Title: Proteins of early and late endosomes from influenza A virus-infected human A549 cells, with and without amphotericin B pretreatment (1 to 198 of 1589)

A549 human lung adenocarcinoma cells were infected with influenza A virus PR8 (H1N1) for 4 hours. Before infection, some cultures were pretreated for 1 hour with amphotericin B, a polyene antifungal that binds membrane sterols. Early and late endosome fractions were then isolated by sucrose density ultracentrifugation. Influenza virus enters cells through endocytosis and fuses with late endosomal membranes, and amphotericin B has been proposed to promote this step by binding and activating the lysosomal enzyme glucocerebrosidase.

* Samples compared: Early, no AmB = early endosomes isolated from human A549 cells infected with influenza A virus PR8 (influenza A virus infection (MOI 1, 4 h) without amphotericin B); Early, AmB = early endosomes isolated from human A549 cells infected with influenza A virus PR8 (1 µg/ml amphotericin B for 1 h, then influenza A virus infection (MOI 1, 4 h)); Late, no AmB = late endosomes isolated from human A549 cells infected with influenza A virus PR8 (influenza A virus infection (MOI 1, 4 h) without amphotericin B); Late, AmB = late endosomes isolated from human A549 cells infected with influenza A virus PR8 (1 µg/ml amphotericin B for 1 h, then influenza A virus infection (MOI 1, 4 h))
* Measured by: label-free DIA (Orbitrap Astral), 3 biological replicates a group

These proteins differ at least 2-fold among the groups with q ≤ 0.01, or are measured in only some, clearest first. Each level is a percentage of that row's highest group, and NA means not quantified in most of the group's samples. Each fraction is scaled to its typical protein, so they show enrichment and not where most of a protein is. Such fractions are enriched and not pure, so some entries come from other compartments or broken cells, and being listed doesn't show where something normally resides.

* PLA2G7 [Q13093]; Early, no AmB = 4, Early, AmB = 5, Late, no AmB = 76, Late, AmB = 100
* NEU1 [Q99519]; Early, no AmB = 11, Early, AmB = 6, Late, no AmB = 100, Late, AmB = 85
* STK11IP [Q8N1F8]; Early, no AmB = 11, Early, AmB = 7, Late, no AmB = 100, Late, AmB = 91
* GOLGA2 [Q08379]; Early, no AmB = 100, Early, AmB = 95, Late, no AmB = 8, Late, AmB = 7
* CD63 [P08962]; Early, no AmB = 10, Early, AmB = 7, Late, no AmB = 97, Late, AmB = 100
* PRDX3 [P30048]; Early, no AmB = 7, Early, AmB = 8, Late, no AmB = 100, Late, AmB = 73
* TSPAN3 [O60637]; Early, no AmB = 6, Early, AmB = 4, Late, no AmB = 100, Late, AmB = 70
* SLC18B1 [Q6NT16]; Early, no AmB = 12, Early, AmB = 8, Late, no AmB = 100, Late, AmB = 85
* IFITM2 [Q01629]; Early, no AmB = 7, Early, AmB = 6, Late, no AmB = 100, Late, AmB = 88
* HGSNAT [Q68CP4]; Early, no AmB = 13, Early, AmB = 9, Late, no AmB = 100, Late, AmB = 89
* TMEM192 [Q8IY95]; Early, no AmB = 11, Early, AmB = 8, Late, no AmB = 100, Late, AmB = 90
* ASAH1 [Q13510]; Early, no AmB = 12, Early, AmB = 9, Late, no AmB = 100, Late, AmB = 92
* SLC35F6 [Q8N357]; Early, no AmB = 13, Early, AmB = 8, Late, no AmB = 100, Late, AmB = 94
* GLB1 [P16278]; Early, no AmB = 13, Early, AmB = 8, Late, no AmB = 100, Late, AmB = 74
* SLC8B1 [Q6J4K2]; Early, no AmB = 13, Early, AmB = 9, Late, no AmB = 100, Late, AmB = 90
* NPC1 [O15118]; Early, no AmB = 13, Early, AmB = 9, Late, no AmB = 100, Late, AmB = 97
* NHLRC3 [Q5JS37]; Early, no AmB = 10, Early, AmB = 7, Late, no AmB = 100, Late, AmB = 73
* SLC15A4 [Q8N697]; Early, no AmB = 14, Early, AmB = 9, Late, no AmB = 100, Late, AmB = 91
* SCARB1 [Q8WTV0]; Early, no AmB = 11, Early, AmB = 9, Late, no AmB = 100, Late, AmB = 86
* GOLGA5 [Q8TBA6]; Early, no AmB = 100, Early, AmB = 91, Late, no AmB = 11, Late, AmB = 9
* TM7SF3 [Q9NS93]; Early, no AmB = 11, Early, AmB = 9, Late, no AmB = 100, Late, AmB = 91
* P2RX4 [Q99571]; Early, no AmB = 12, Early, AmB = 9, Late, no AmB = 100, Late, AmB = 81
* DPP7 [Q9UHL4]; Early, no AmB = 15, Early, AmB = 9, Late, no AmB = 100, Late, AmB = 74
* GNS [P15586]; Early, no AmB = 14, Early, AmB = 10, Late, no AmB = 100, Late, AmB = 85
* STARD3NL [O95772]; Early, no AmB = 13, Early, AmB = 10, Late, no AmB = 100, Late, AmB = 97
* B7Z5V6, Lysosomal alpha-glucosidase; Early, no AmB = 11, Early, AmB = 8, Late, no AmB = 100, Late, AmB = 83
* SLC2A6 [Q9UGQ3]; Early, no AmB = 14, Early, AmB = 9, Late, no AmB = 100, Late, AmB = 83
* GOLGB1 [Q14789]; Early, no AmB = 100, Early, AmB = 91, Late, no AmB = 9, Late, AmB = 8
* ATP13A2 [Q9NQ11]; Early, no AmB = 14, Early, AmB = 10, Late, no AmB = 100, Late, AmB = 87
* PPT1 [P50897]; Early, no AmB = 15, Early, AmB = 11, Late, no AmB = 100, Late, AmB = 91
* SERPINB6 [P35237]; Early, no AmB = 10, Early, AmB = 9, Late, no AmB = 100, Late, AmB = 74
* CTSH [P09668]; Early, no AmB = 14, Early, AmB = 10, Late, no AmB = 100, Late, AmB = 82
* AJM1 [C9J069]; Early, no AmB = 5, Early, AmB = 5, Late, no AmB = 100, Late, AmB = 54
* MFSD1 [Q9H3U5]; Early, no AmB = 15, Early, AmB = 11, Late, no AmB = 100, Late, AmB = 86
* GBA1 [P04062]; Early, no AmB = 12, Early, AmB = 9, Late, no AmB = 100, Late, AmB = 76
* SCPEP1 [Q9HB40]; Early, no AmB = 16, Early, AmB = 10, Late, no AmB = 100, Late, AmB = 77
* TCIRG1 [Q13488]; Early, no AmB = 15, Early, AmB = 11, Late, no AmB = 100, Late, AmB = 88
* LAMP1 [P11279]; Early, no AmB = 15, Early, AmB = 11, Late, no AmB = 100, Late, AmB = 88
* GALNS [P34059]; Early, no AmB = 14, Early, AmB = 8, Late, no AmB = 100, Late, AmB = 69
* PRCP [P42785]; Early, no AmB = 15, Early, AmB = 10, Late, no AmB = 100, Late, AmB = 88
* AGA [P20933]; Early, no AmB = 18, Early, AmB = 11, Late, no AmB = 100, Late, AmB = 83
* PLBD2 [Q8NHP8]; Early, no AmB = 17, Early, AmB = 11, Late, no AmB = 100, Late, AmB = 94
* LAMTOR1 [Q6IAA8]; Early, no AmB = 14, Early, AmB = 10, Late, no AmB = 100, Late, AmB = 77
* GAA [P10253]; Early, no AmB = 16, Early, AmB = 11, Late, no AmB = 100, Late, AmB = 85
* CTSD [P07339]; Early, no AmB = 14, Early, AmB = 11, Late, no AmB = 100, Late, AmB = 93
* CTSO [P43234]; Early, no AmB = 7, Early, AmB = 7, Late, no AmB = 100, Late, AmB = 94
* GLA [P06280]; Early, no AmB = 19, Early, AmB = 12, Late, no AmB = 100, Late, AmB = 89
* HEXA [P06865]; Early, no AmB = 18, Early, AmB = 12, Late, no AmB = 100, Late, AmB = 94
* CTSS [P25774]; Early, no AmB = 14, Early, AmB = 11, Late, no AmB = 97, Late, AmB = 100
* LAMTOR4 [Q0VGL1]; Early, no AmB = 15, Early, AmB = 12, Late, no AmB = 90, Late, AmB = 100
* CTSZ [Q9UBR2]; Early, no AmB = 15, Early, AmB = 11, Late, no AmB = 100, Late, AmB = 87
* NAGLU [P54802]; Early, no AmB = 17, Early, AmB = 11, Late, no AmB = 100, Late, AmB = 85
* NAGA [P17050]; Early, no AmB = 15, Early, AmB = 11, Late, no AmB = 100, Late, AmB = 88
* ARSA [P15289]; Early, no AmB = 18, Early, AmB = 12, Late, no AmB = 100, Late, AmB = 93
* SLC38A7 [Q9NVC3]; Early, no AmB = 17, Early, AmB = 13, Late, no AmB = 100, Late, AmB = 92
* NPC2 [P61916]; Early, no AmB = 18, Early, AmB = 12, Late, no AmB = 100, Late, AmB = 99
* ARSB [P15848]; Early, no AmB = 17, Early, AmB = 11, Late, no AmB = 100, Late, AmB = 95
* TMEM268 [Q5VZI3]; Early, no AmB = 15, Early, AmB = 13, Late, no AmB = 100, Late, AmB = 76
* TPCN2 [Q8NHX9]; Early, no AmB = 15, Early, AmB = 12, Late, no AmB = 100, Late, AmB = 89
* MFSD8 [Q8NHS3]; Early, no AmB = 16, Early, AmB = 11, Late, no AmB = 100, Late, AmB = 85
* CTNS [O60931]; Early, no AmB = 13, Early, AmB = 10, Late, no AmB = 100, Late, AmB = 91
* RRAGA [Q7L523]; Early, no AmB = 13, Early, AmB = 12, Late, no AmB = 100, Late, AmB = 96
* OSTM1 [Q86WC4]; Early, no AmB = 14, Early, AmB = 11, Late, no AmB = 100, Late, AmB = 95
* PIP4P2 [Q8N4L2]; Early, no AmB = 15, Early, AmB = 12, Late, no AmB = 100, Late, AmB = 100
* ABCC10 [Q5T3U5]; Early, no AmB = 19, Early, AmB = 13, Late, no AmB = 100, Late, AmB = 96
* ZFPL1 [O95159]; Early, no AmB = 100, Early, AmB = 95, Late, no AmB = 8, Late, AmB = 10
* NUCB1 [Q02818]; Early, no AmB = 100, Early, AmB = 92, Late, no AmB = 12, Late, AmB = 14
* NUCB2 [P80303]; Early, no AmB = 100, Early, AmB = 91, Late, no AmB = 13, Late, AmB = 13
* DNASE2 [O00115]; Early, no AmB = 16, Early, AmB = 11, Late, no AmB = 100, Late, AmB = 81
* ACP2 [P11117]; Early, no AmB = 14, Early, AmB = 11, Late, no AmB = 100, Late, AmB = 87
* EPDR1 [Q9UM22]; Early, no AmB = 16, Early, AmB = 12, Late, no AmB = 100, Late, AmB = 82
* MANBA [O00462]; Early, no AmB = 20, Early, AmB = 13, Late, no AmB = 100, Late, AmB = 99
* PSENEN [Q9NZ42]; Early, no AmB = 13, Early, AmB = 9, Late, no AmB = 100, Late, AmB = 76
* LAMTOR2 [Q9Y2Q5]; Early, no AmB = 14, Early, AmB = 10, Late, no AmB = 98, Late, AmB = 100
* ATP6V1B2 [P21281]; Early, no AmB = 14, Early, AmB = 17, Late, no AmB = 71, Late, AmB = 100
* RNASET2 [O00584]; Early, no AmB = 18, Early, AmB = 14, Late, no AmB = 100, Late, AmB = 97
* B4DS67, cDNA FLJ59967; Early, no AmB = 13, Early, AmB = 12, Late, no AmB = 89, Late, AmB = 100
* ATP6V1C1 [P21283]; Early, no AmB = 13, Early, AmB = 14, Late, no AmB = 57, Late, AmB = 100
* ATP6V1E1 [P36543]; Early, no AmB = 14, Early, AmB = 16, Late, no AmB = 68, Late, AmB = 100
* PGGHG [Q32M88]; Early, no AmB = 13, Early, AmB = 8, Late, no AmB = 100, Late, AmB = 80
* ATP6V1D [Q9Y5K8]; Early, no AmB = 14, Early, AmB = 15, Late, no AmB = 68, Late, AmB = 100
* GORASP1 [Q9BQQ3]; Early, no AmB = 100, Early, AmB = 69, Late, no AmB = 10, Late, AmB = 10
* ABCB6 [Q9NP58]; Early, no AmB = 17, Early, AmB = 13, Late, no AmB = 100, Late, AmB = 90
* SCARB2 [Q14108]; Early, no AmB = 14, Early, AmB = 10, Late, no AmB = 100, Late, AmB = 75
* GPR137B [O60478]; Early, no AmB = 16, Early, AmB = 10, Late, no AmB = 97, Late, AmB = 100
* SLC35E1 [Q96K37]; Early, no AmB = 100, Early, AmB = 96, Late, no AmB = 14, Late, AmB = 14
* ABCA3 [Q99758]; Early, no AmB = 20, Early, AmB = 14, Late, no AmB = 100, Late, AmB = 89
* MAN2B1 [O00754]; Early, no AmB = 18, Early, AmB = 11, Late, no AmB = 95, Late, AmB = 100
* GALNT10 [Q86SR1]; Early, no AmB = 100, Early, AmB = 84, Late, no AmB = 12, Late, AmB = 11
* CUX1 [Q13948]; Early, no AmB = 100, Early, AmB = 88, Late, no AmB = 11, Late, AmB = 11
* FUCA2 [Q9BTY2]; Early, no AmB = 21, Early, AmB = 15, Late, no AmB = 100, Late, AmB = 90
* LAMTOR3 [Q9UHA4]; Early, no AmB = 19, Early, AmB = 12, Late, no AmB = 96, Late, AmB = 100
* SLC17A5 [Q9NRA2]; Early, no AmB = 10, Early, AmB = 8, Late, no AmB = 100, Late, AmB = 83
* IDUA [P35475]; Early, no AmB = 18, Early, AmB = 11, Late, no AmB = 100, Late, AmB = 81
* TTYH3 [Q9C0H2]; Early, no AmB = 17, Early, AmB = 16, Late, no AmB = 90, Late, AmB = 100
* CTBS [Q01459]; Early, no AmB = 18, Early, AmB = 13, Late, no AmB = 100, Late, AmB = 92
* PPP1R18 [Q6NYC8]; Early, no AmB = 100, Early, AmB = 95, Late, no AmB = 14, Late, AmB = 14
* RPTOR [Q8N122]; Early, no AmB = 21, Early, AmB = 12, Late, no AmB = 100, Late, AmB = 54
* ATP6V1A [P38606]; Early, no AmB = 15, Early, AmB = 18, Late, no AmB = 67, Late, AmB = 100
* PCYOX1 [Q9UHG3]; Early, no AmB = 17, Early, AmB = 14, Late, no AmB = 100, Late, AmB = 77
* CYB561A3 [Q8NBI2]; Early, no AmB = 15, Early, AmB = 11, Late, no AmB = 100, Late, AmB = 98
* GGH [Q92820]; Early, no AmB = 16, Early, AmB = 11, Late, no AmB = 100, Late, AmB = 79
* FUCA1 [P04066]; Early, no AmB = 20, Early, AmB = 13, Late, no AmB = 100, Late, AmB = 97
* CTSA [P10619]; Early, no AmB = 20, Early, AmB = 12, Late, no AmB = 100, Late, AmB = 83
* LMBRD1 [Q9NUN5]; Early, no AmB = 21, Early, AmB = 15, Late, no AmB = 100, Late, AmB = 82
* GUSB [P08236]; Early, no AmB = 18, Early, AmB = 14, Late, no AmB = 100, Late, AmB = 83
* SDCBP [O00560]; Early, no AmB = 15, Early, AmB = 18, Late, no AmB = 89, Late, AmB = 100
* ATP6V1H [Q9UI12]; Early, no AmB = 13, Early, AmB = 15, Late, no AmB = 62, Late, AmB = 100
* SMPDL3A [Q92484]; Early, no AmB = 14, Early, AmB = 11, Late, no AmB = 100, Late, AmB = 80
* PLA2G15 [Q8NCC3]; Early, no AmB = 19, Early, AmB = 13, Late, no AmB = 100, Late, AmB = 83
* ATP6V1G1 [O75348]; Early, no AmB = 17, Early, AmB = 17, Late, no AmB = 88, Late, AmB = 100
* CLN5 [O75503]; Early, no AmB = 16, Early, AmB = 11, Late, no AmB = 100, Late, AmB = 76
* CLCN7 [P51798]; Early, no AmB = 15, Early, AmB = 12, Late, no AmB = 100, Late, AmB = 81
* SPG11 [Q96JI7]; Early, no AmB = 26, Early, AmB = 13, Late, no AmB = 100, Late, AmB = 68
* SIAE [Q9HAT2]; Early, no AmB = 18, Early, AmB = 13, Late, no AmB = 100, Late, AmB = 93
* SLC29A3 [Q9BZD2]; Early, no AmB = 19, Early, AmB = 13, Late, no AmB = 100, Late, AmB = 89
* Q9H2J9, DC39; Early, no AmB = 14, Early, AmB = 9, Late, no AmB = 100, Late, AmB = 66
* SOD1 [P00441]; Early, no AmB = 15, Early, AmB = 12, Late, no AmB = 100, Late, AmB = 95
* VPS13C [Q709C8]; Early, no AmB = 15, Early, AmB = 22, Late, no AmB = 49, Late, AmB = 100
* SGSH [P51688]; Early, no AmB = 19, Early, AmB = 15, Late, no AmB = 100, Late, AmB = 86
* RRAGC [Q9HB90]; Early, no AmB = 17, Early, AmB = 12, Late, no AmB = 100, Late, AmB = 80
* TSPAN6 [O43657]; Early, no AmB = 17, Early, AmB = 10, Late, no AmB = 97, Late, AmB = 100
* PI4K2A [Q9BTU6]; Early, no AmB = 21, Early, AmB = 17, Late, no AmB = 100, Late, AmB = 82
* STS [P08842]; Early, no AmB = 16, Early, AmB = 14, Late, no AmB = 100, Late, AmB = 84
* HEXB [P07686]; Early, no AmB = 17, Early, AmB = 12, Late, no AmB = 100, Late, AmB = 86
* ATP6V0D1 [P61421]; Early, no AmB = 21, Early, AmB = 17, Late, no AmB = 100, Late, AmB = 89
* ABCD4 [O14678]; Early, no AmB = 21, Early, AmB = 18, Late, no AmB = 100, Late, AmB = 89
* PLIN2 [Q99541]; Early, no AmB = 16, Early, AmB = 18, Late, no AmB = 89, Late, AmB = 100
* ZNF185 [O15231]; Early, no AmB = 100, Early, AmB = 94, Late, no AmB = 17, Late, AmB = 15
* BORCS6 [Q96GS4]; Early, no AmB = 29, Early, AmB = 15, Late, no AmB = 100, Late, AmB = 62
* GALC [P54803]; Early, no AmB = 15, Early, AmB = 10, Late, no AmB = 100, Late, AmB = 88
* CPVL [Q9H3G5]; Early, no AmB = 12, Early, AmB = 11, Late, no AmB = 100, Late, AmB = 86
* GPR155 [Q7Z3F1]; Early, no AmB = 18, Early, AmB = 14, Late, no AmB = 100, Late, AmB = 89
* BORCS5 [Q969J3]; Early, no AmB = 25, Early, AmB = 13, Late, no AmB = 100, Late, AmB = 58
* CLN3 [Q13286]; Early, no AmB = 17, Early, AmB = 16, Late, no AmB = 100, Late, AmB = 95
* MAN2B2 [Q9Y2E5]; Early, no AmB = 17, Early, AmB = 13, Late, no AmB = 100, Late, AmB = 81
* BORCS8 [Q96FH0]; Early, no AmB = 28, Early, AmB = 14, Late, no AmB = 100, Late, AmB = 64
* DSTYK [Q6XUX3]; Early, no AmB = 15, Early, AmB = 16, Late, no AmB = 76, Late, AmB = 100
* PIP4P1 [Q86T03]; Early, no AmB = 19, Early, AmB = 14, Late, no AmB = 100, Late, AmB = 78
* TMEM104 [Q8NE00]; Early, no AmB = 20, Early, AmB = 16, Late, no AmB = 97, Late, AmB = 100
* SLC25A3 [Q00325]; Early, no AmB = 19, Early, AmB = 16, Late, no AmB = 100, Late, AmB = 98
* TMEM184C [Q9NVA4]; Early, no AmB = 21, Early, AmB = 17, Late, no AmB = 92, Late, AmB = 100
* RNF167 [Q9H6Y7]; Early, no AmB = 12, Early, AmB = 11, Late, no AmB = 100, Late, AmB = 93
* SDF4 [Q9BRK5]; Early, no AmB = 100, Early, AmB = 91, Late, no AmB = 18, Late, AmB = 17
* CSRP2 [Q16527]; Early, no AmB = 100, Early, AmB = 73, Late, no AmB = 20, Late, AmB = 14
* GOSR2 [O14653]; Early, no AmB = 100, Early, AmB = 87, Late, no AmB = 19, Late, AmB = 19
* SMPD1 [P17405]; Early, no AmB = 16, Early, AmB = 13, Late, no AmB = 100, Late, AmB = 94
* UMAD1 [C9J7I0]; Early, no AmB = 12, Early, AmB = 21, Late, no AmB = 43, Late, AmB = 100
* SMCR8 [Q8TEV9]; Early, no AmB = 25, Early, AmB = 16, Late, no AmB = 100, Late, AmB = 72
* SNAPIN [O95295]; Early, no AmB = 24, Early, AmB = 15, Late, no AmB = 100, Late, AmB = 65
* MISP [Q8IVT2]; Early, no AmB = 100, Early, AmB = 100, Late, no AmB = 23, Late, AmB = 18
* ARSK [Q6UWY0]; Early, no AmB = 19, Early, AmB = 12, Late, no AmB = 100, Late, AmB = 71
* GAPD [Q5ZEY3]; Early, no AmB = 17, Early, AmB = 19, Late, no AmB = 93, Late, AmB = 100
* B3GALT6 [Q96L58]; Early, no AmB = 100, Early, AmB = 94, Late, no AmB = 16, Late, AmB = 15
* DNAJC13 [O75165]; Early, no AmB = 100, Early, AmB = 80, Late, no AmB = 23, Late, AmB = 20
* SLC12A9 [Q9BXP2]; Early, no AmB = 24, Early, AmB = 18, Late, no AmB = 100, Late, AmB = 90
* FYCO1 [Q9BQS8]; Early, no AmB = 21, Early, AmB = 19, Late, no AmB = 81, Late, AmB = 100
* MAN1B1 [Q9UKM7]; Early, no AmB = 100, Early, AmB = 87, Late, no AmB = 17, Late, AmB = 16
* TJP1 [Q07157]; Early, no AmB = 100, Early, AmB = 85, Late, no AmB = 21, Late, AmB = 20
* ZFYVE26 [Q68DK2]; Early, no AmB = 24, Early, AmB = 15, Late, no AmB = 100, Late, AmB = 58
* ZDHHC3 [Q9NYG2]; Early, no AmB = 100, Early, AmB = 85, Late, no AmB = 13, Late, AmB = 18
* RAB39A [Q14964]; Early, no AmB = 22, Early, AmB = 15, Late, no AmB = 100, Late, AmB = 85
* B3GAT3 [O94766]; Early, no AmB = 100, Early, AmB = 94, Late, no AmB = 16, Late, AmB = 14
* ATP6V1F [Q16864]; Early, no AmB = 16, Early, AmB = 17, Late, no AmB = 75, Late, AmB = 100
* RAB32 [Q13637]; Early, no AmB = 16, Early, AmB = 17, Late, no AmB = 50, Late, AmB = 100
* HGFAC [Q04756]; Early, no AmB = 13, Early, AmB = 13, Late, no AmB = 100, Late, AmB = 86
* SERPINB1 [P30740]; Early, no AmB = 20, Early, AmB = 23, Late, no AmB = 98, Late, AmB = 100
* ARL8A [Q96BM9]; Early, no AmB = 23, Early, AmB = 18, Late, no AmB = 85, Late, AmB = 100
* HPSE [Q9Y251]; Early, no AmB = 18, Early, AmB = 16, Late, no AmB = 100, Late, AmB = 98
* IFI30 [P13284]; Early, no AmB = 19, Early, AmB = 15, Late, no AmB = 100, Late, AmB = 100
* K4EN11, GAPDH; Early, no AmB = 11, Early, AmB = 8, Late, no AmB = 100, Late, AmB = 40
* MFSD12 [Q6NUT3]; Early, no AmB = 20, Early, AmB = 16, Late, no AmB = 100, Late, AmB = 97
* TLR3 [O15455]; Early, no AmB = 23, Early, AmB = 18, Late, no AmB = 100, Late, AmB = 95
* OSBPL1A [Q9BXW6]; Early, no AmB = 22, Early, AmB = 16, Late, no AmB = 100, Late, AmB = 78
* TM9SF3 [Q9HD45]; Early, no AmB = 100, Early, AmB = 86, Late, no AmB = 23, Late, AmB = 17
* PLD3 [Q8IV08]; Early, no AmB = 26, Early, AmB = 20, Late, no AmB = 100, Late, AmB = 81
* ATP6V0A1 [Q93050]; Early, no AmB = 26, Early, AmB = 22, Late, no AmB = 100, Late, AmB = 93
* AHNAK [Q09666]; Early, no AmB = 100, Early, AmB = 81, Late, no AmB = 26, Late, AmB = 18
* BLOC1S2 [Q6QNY1]; Early, no AmB = 27, Early, AmB = 14, Late, no AmB = 100, Late, AmB = 60
* TMEM179B [Q7Z7N9]; Early, no AmB = 24, Early, AmB = 14, Late, no AmB = 100, Late, AmB = 79
* RAB11FIP5 [Q9BXF6]; Early, no AmB = 100, Early, AmB = 99, Late, no AmB = 22, Late, AmB = 20
* VDAC2 [P45880]; Early, no AmB = 26, Early, AmB = 19, Late, no AmB = 100, Late, AmB = 85
* FTH1 [P02794]; Early, no AmB = 23, Early, AmB = 20, Late, no AmB = 100, Late, AmB = 93
* FLCN [Q8NFG4]; Early, no AmB = 19, Early, AmB = 23, Late, no AmB = 58, Late, AmB = 100
* ERGIC2 [Q96RQ1]; Early, no AmB = 100, Early, AmB = 81, Late, no AmB = 19, Late, AmB = 16
* SLC2A13 [Q96QE2]; Early, no AmB = 16, Early, AmB = 17, Late, no AmB = 100, Late, AmB = 85
* SAMM50 [Q9Y512]; Early, no AmB = 25, Early, AmB = 19, Late, no AmB = 100, Late, AmB = 83
* GMPR2 [Q9P2T1]; Early, no AmB = 17, Early, AmB = 18, Late, no AmB = 100, Late, AmB = 92
* YA61 [Q9NZ23]; Early, no AmB = 22, Early, AmB = 17, Late, no AmB = 100, Late, AmB = 84
* GALNT1 [Q10472]; Early, no AmB = 100, Early, AmB = 95, Late, no AmB = 22, Late, AmB = 17
* GRN [P28799]; Early, no AmB = 100, Early, AmB = 81, Late, no AmB = 28, Late, AmB = 17
* DNAJC5 [Q9H3Z4]; Early, no AmB = 27, Early, AmB = 21, Late, no AmB = 100, Late, AmB = 78
* RNF13 [O43567]; Early, no AmB = 17, Early, AmB = 13, Late, no AmB = 100, Late, AmB = 76
* ADA [P00813]; Early, no AmB = 20, Early, AmB = 24, Late, no AmB = 100, Late, AmB = 96
* AP5B1 [Q2VPB7]; Early, no AmB = 21, Early, AmB = 16, Late, no AmB = 100, Late, AmB = 56
* BLOC1S1 [P78537]; Early, no AmB = 26, Early, AmB = 15, Late, no AmB = 100, Late, AmB = 64
* GDAP2 [Q9NXN4]; Early, no AmB = 31, Early, AmB = 19, Late, no AmB = 100, Late, AmB = 65
* PSEN2 [P49810]; Early, no AmB = 20, Early, AmB = 17, Late, no AmB = 100, Late, AmB = 90

Lysosomal and late endosomal proteins such as CD63, NPC1, TMEM192, acid ceramidase (ASAH1), beta-galactosidase (GLB1) and the antiviral factor IFITM2 peak in the late endosome fractions. Golgins (GOLGA2, GOLGA5, GOLGB1) are highest in the early endosome fractions, so these density-gradient fractions also carry Golgi membranes. Caveolin-1 is highest in late endosomes from amphotericin B-treated cells.